**Phosphosite levels in mouse Y1 adrenocortical cells during the first hour after serum or serum plus FGF-2**

Y1 is a mouse adrenocortical tumour cell line with an amplified Ras gene. Paradoxically, the mitogen FGF-2 drives these cells into a senescence-like arrest that resembles oncogene-induced senescence. Cells were serum-starved for 48 hours and then restimulated with 10% serum alone or with serum plus FGF-2, and phosphopeptides were enriched on titanium dioxide at early time points. FGF-2 acts through FGF receptor tyrosine kinases, which signal via the docking protein FRS2 to Ras and MAPK.

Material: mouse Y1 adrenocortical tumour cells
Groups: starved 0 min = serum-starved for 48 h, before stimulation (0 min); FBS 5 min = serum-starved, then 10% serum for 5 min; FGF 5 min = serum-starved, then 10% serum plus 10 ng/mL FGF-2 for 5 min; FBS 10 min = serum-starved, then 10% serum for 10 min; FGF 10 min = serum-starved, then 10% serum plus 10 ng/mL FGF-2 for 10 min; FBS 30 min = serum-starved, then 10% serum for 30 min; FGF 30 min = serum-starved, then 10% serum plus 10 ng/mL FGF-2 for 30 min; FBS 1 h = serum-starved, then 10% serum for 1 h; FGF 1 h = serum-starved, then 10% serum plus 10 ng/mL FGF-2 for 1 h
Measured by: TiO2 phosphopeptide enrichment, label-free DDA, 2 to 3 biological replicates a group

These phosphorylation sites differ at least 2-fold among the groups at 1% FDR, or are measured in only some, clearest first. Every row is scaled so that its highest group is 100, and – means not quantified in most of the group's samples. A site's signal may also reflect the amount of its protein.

gene	residue	protein id	protein	starved 0 min	FBS 5 min	FGF 5 min	FBS 10 min	FGF 10 min	FBS 30 min	FGF 30 min	FBS 1 h	FGF 1 h
Hnrnpu	S26	Q8VEK3	Heterogeneous nuclear ribonucleoprotein U	3	2	4	14	30	41	55	49	100
Myef2	S511	Q8C854	Myelin expression factor 2	3	7	13	15	27	36	53	49	100
Nop56	S554	Q9D6Z1	Nucleolar protein 56	3	5	6	30	24	72	100	39	64
Hmgn1	S7	P18608	Non-histone chromosomal protein HMG-14	2	1	3	5	12	27	35	30	100
Glyr1	S130	Q922P9	Cytokine-like nuclear factor N-PAC	4	6	7	24	25	57	100	41	91
Flna	S968	Q8BTM8	Filamin-A	2	–	–	18	–	15	40	38	100
Pogz	S742	Q8BZH4	Pogo transposable element with ZNF domain	4	5	14	58	100	43	63	28	53
Zc3h14	S309	Q8BJ05	Zinc finger CCCH domain-containing protein 14	1	4	–	42	34	82	100	42	67
Slc9a7	S694	Q8BLV3	Sodium/hydrogen exchanger 7	2	16	24	63	100	53	63	23	52
Senp7	S12	Q8BUH8	Sentrin-specific protease 7	5	9	15	59	100	75	68	54	53
Cavin1	S169	O54724	Caveolae-associated protein 1	2	8	10	26	42	39	64	35	100
Bclaf1	S646	Q8K019	Bcl-2-associated transcription factor 1	55	85	6	56	2	100	62	62	39
Phf14	S828	Q9D4H9	PHD finger protein 14	3	–	8	46	100	38	46	19	27
Polr1f	S318	Q78WZ7	DNA-directed RNA polymerase I subunit RPA43	7	8	11	49	43	92	96	69	100
Snx8	S450	Q8CFD4	Sorting nexin-8	4	–	–	12	7	37	82	31	100
Sorbs3	S669	Q9R1Z8	Vinexin	2	–	–	17	12	53	65	45	100
Utp18	S27	Q5SSI6	U3 small nucleolar RNA-associated protein 18 homolog	5	4	–	10	–	22	44	41	100
Matr3	S188	Q8K310	Matrin-3	10	10	12	58	38	92	100	63	90
Phip	S1315	Q8VDD9	PH-interacting protein	10	12	20	20	22	75	71	77	100
Spred1	S239	Q924S8	Sprouty-related, EVH1 domain-containing protein 1	–	7	20	7	18	14	75	–	100
Nop2	S59	Q922K7	28S rRNA (cytosine-C(5))-methyltransferase	6	8	10	24	20	46	68	32	100
Ermp1	S34	Q3UVK0	Endoplasmic reticulum metallopeptidase 1	6	8	33	36	100	35	45	23	47
Zswim8	S564	Q3UHH1	Zinc finger SWIM domain-containing protein 8	6	12	19	24	48	40	92	48	100
Pom121	S352	Q8K3Z9	Nuclear envelope pore membrane protein POM 121	8	9	12	45	64	99	100	29	64
Sec61b	S49	Q9CQS8	Protein transport protein Sec61 subunit beta	9	16	–	13	–	43	58	76	100
Phrf1	S622	A6H619	PHD and RING finger domain-containing protein 1	10	18	20	42	52	100	84	100	73
Parva	S19	Q9EPC1	Alpha-parvin	100	45	76	33	35	15	5	34	8
Arvcf	S914	P98203	Splicing regulator ARVCF	4	8	28	28	19	49	66	40	100
Rif1	S1439	Q6PR54	Telomere-associated protein RIF1	10	9	31	27	100	17	9	13	11
Rrbp1	S1472	Q99PL5	Ribosome-binding protein 1	9	16	–	8	37	31	68	40	100
Sin3a	S431	Q60520	Paired amphipathic helix protein Sin3a	5	8	–	42	18	61	66	42	100
Cdk7	T170	Q03147	Cyclin-dependent kinase 7	15	11	32	17	100	15	9	19	12
Lmnb1	T21	P14733	Lamin-B1	13	14	10	21	–	37	95	25	100
N4bp2l2	S140	Q8JZS6	NEDD4-binding protein 2-like 2	8	10	12	95	91	90	100	27	76
Zc3h11a	S289	Q6NZF1	Zinc finger CCCH domain-containing protein 11A	7	12	42	100	87	83	65	37	63
Zc3h14	S85	Q8BJ05	Zinc finger CCCH domain-containing protein 14	6	20	–	17	18	47	74	49	100
Mtdh	S491	Q80WJ7	Protein LYRIC	7	16	20	48	52	52	100	54	73
Lmna	S423	P48678	Prelamin-A/C	4	6	5	13	10	15	35	41	100
Slc9a1	S707	Q61165	Sodium/hydrogen exchanger 1	9	26	46	66	100	68	86	45	76
Pnn	S66	O35691	Pinin	8	15	15	31	34	71	100	51	64
Rpp30	S251	O88796	Ribonuclease P protein subunit p30	10	14	10	74	38	79	81	58	100
Ddx17	S520	Q501J6	Probable ATP-dependent RNA helicase DDX17	8	12	11	91	100	87	65	75	83
Srrm2	T1974	Q8BTI8	Serine/arginine repetitive matrix protein 2	14	11	22	19	100	9	8	15	8
Larp4	S378	Q8BWW4	La-related protein 4	5	12	19	45	39	59	100	33	70
Ssr3	S105	Q9DCF9	Translocon-associated protein subunit gamma	6	10	14	27	46	32	66	42	100
Map4	S1046	P27546	Microtubule-associated protein 4	100	34	64	37	26	10	8	45	15
Rtn4	S105	Q99P72	Reticulon-4	14	18	15	20	12	47	74	54	100
Tjp1	S1614	P39447	Tight junction protein 1	19	26	29	39	32	63	99	61	100
Tnks1bp1	S1022	P58871	182 kDa tankyrase-1-binding protein	9	18	–	38	25	38	100	36	88
Bclaf3	S307	A2AG58	BCLAF1 and THRAP3 family member 3	8	–	28	38	61	92	100	46	96
Frs2	S365	Q8C180	Fibroblast growth factor receptor substrate 2	13	25	36	52	100	56	52	27	52
Jun	S63	P05627	Transcription factor Jun	9	23	28	23	24	47	40	71	100
Cbx5	S93	Q61686	Chromobox protein homolog 5	13	14	20	51	54	84	100	57	80
Mta1	S522	Q8K4B0	Metastasis-associated protein MTA1	13	18	14	20	14	25	41	31	100
Rpl19	S189	P84099	Large ribosomal subunit protein eL19	11	21	16	18	21	59	26	60	100
Pdcd4	S457	Q61823	Programmed cell death protein 4	22	21	100	55	78	28	37	18	14
Tcof1	S1191	O08784	Treacle protein	12	20	28	30	58	52	57	42	100
Nup214	S660	Q80U93	Nuclear pore complex protein Nup214	35	19	20	32	19	76	91	52	100
Plec	S2047	Q9QXS1	Plectin	–	–	–	12	19	25	48	18	100
Cacna1a	S2220	P97445	Voltage-dependent P/Q-type calcium channel subunit alpha-1A	65	100	40	51	14	74	62	90	46
Nfrkb	S228	Q6PIJ4	Nuclear factor related to kappa-B-binding protein	27	27	53	30	100	15	19	23	30
Map1a	S2637	Q9QYR6	Microtubule-associated protein 1A	100	59	45	20	–	25	18	23	18
Acin1	S710	Q9JIX8	Apoptotic chromatin condensation inducer in the nucleus	16	20	21	72	83	78	85	37	100
Nsd3	S585	Q6P2L6	Histone-lysine N-methyltransferase NSD3	13	21	29	46	100	57	54	35	43
Lmna	S22	P48678	Prelamin-A/C	27	27	23	27	19	41	80	44	100
Tor1aip1	S140	Q921T2	Torsin-1A-interacting protein 1	24	37	22	31	16	54	86	30	100
Map7d1	S401	A2AJI0	MAP7 domain-containing protein 1	100	34	42	32	31	21	–	23	15
Raf1	S621	Q99N57	RAF proto-oncogene serine/threonine-protein kinase	43	27	56	24	100	18	23	22	20
Phf2	S622	Q9WTU0	Lysine-specific demethylase PHF2	14	19	44	74	100	59	36	49	52
Arl6ip6	S80	Q8BH07	ADP-ribosylation factor-like protein 6-interacting protein 6	20	25	28	29	43	48	78	47	100
Dbn1	S387	Q9QXS6	Drebrin	27	–	28	14	–	58	61	73	100
Prrc2a	T782	Q7TSC1	Protein PRRC2A	100	77	85	64	71	24	21	28	20
Mbd3	S85	Q9Z2D8	Methyl-CpG-binding domain protein 3	17	19	31	69	81	74	100	73	89
Raly	T274	Q64012	RNA-binding protein Raly	57	74	22	50	15	100	54	82	53
Osbpl8	S65	B9EJ86	Oxysterol-binding protein-related protein 8	21	27	18	31	26	35	71	34	100
Senp3	S175	Q9EP97	Sentrin-specific protease 3	70	90	30	78	16	79	81	100	90
Rab11fip5	S539	Q8R361	Rab11 family-interacting protein 5	–	–	–	43	100	35	79	20	76
Agfg1	S181	Q8K2K6	Arf-GAP domain and FG repeat-containing protein 1	100	63	66	50	44	25	22	27	23
Ncbp1	S22	Q3UYV9	Nuclear cap-binding protein subunit 1	20	30	35	74	59	70	100	82	74
Surf6	S97	P70279	Surfeit locus protein 6	37	49	31	52	20	77	89	71	100
Champ1	S394	Q8K327	Chromosome alignment-maintaining phosphoprotein 1	26	24	23	48	35	57	100	36	89
Itsn1	S971	Q9Z0R4	Intersectin-1	70	100	97	77	–	52	40	40	21
Thoc2	S1393	B1AZI6	THO complex subunit 2	19	–	–	26	–	52	70	46	100
Numa1	S1739	E9Q7G0	Nuclear mitotic apparatus protein 1	45	59	35	47	30	100	100	89	95
Lima1	S488	Q9ERG0	LIM domain and actin-binding protein 1	46	36	20	34	20	56	71	59	100
Mtdh	T96	Q80WJ7	Protein LYRIC	22	24	22	30	44	36	100	35	88
Mief1	S59	Q8BGV8	Mitochondrial dynamics protein MID51	31	32	34	48	64	61	100	83	95
Lima1	S360	Q9ERG0	LIM domain and actin-binding protein 1	30	26	28	26	38	47	50	45	100
Ppp1r10	S313	Q80W00	Serine/threonine-protein phosphatase 1 regulatory subunit 10	23	24	23	62	75	57	100	93	74
Agps	S57	Q8C0I1	Alkyldihydroxyacetonephosphate synthase, peroxisomal	93	100	42	65	26	85	95	88	57
Eif4g1	S1231	Q6NZJ6	Eukaryotic translation initiation factor 4 gamma 1	58	33	27	34	27	46	72	59	100
Pdcd11	S1468	Q6NS46	Protein RRP5 homolog	27	30	40	58	54	98	100	57	65
Nbn	S398	Q9R207	Nibrin	27	–	31	67	43	70	100	52	97
Rif1	S1565	Q6PR54	Telomere-associated protein RIF1	34	31	44	70	78	96	100	58	87

FRS2 S365, on the adaptor that couples FGF receptors to Ras, is highest 10 minutes after FGF-2 and roughly half that level with serum alone. Spred1 S239, on a feedback inhibitor of Ras–MAPK signalling, reaches its highest levels only at 30 and 60 minutes of FGF-2. Many nuclear and nucleolar sites, such as Hnrnpu S26, Hmgn1 S7 and Myef2 S511, build up steadily and peak after an hour of FGF-2, while alpha-parvin S19 is highest in starved cells and falls after stimulation.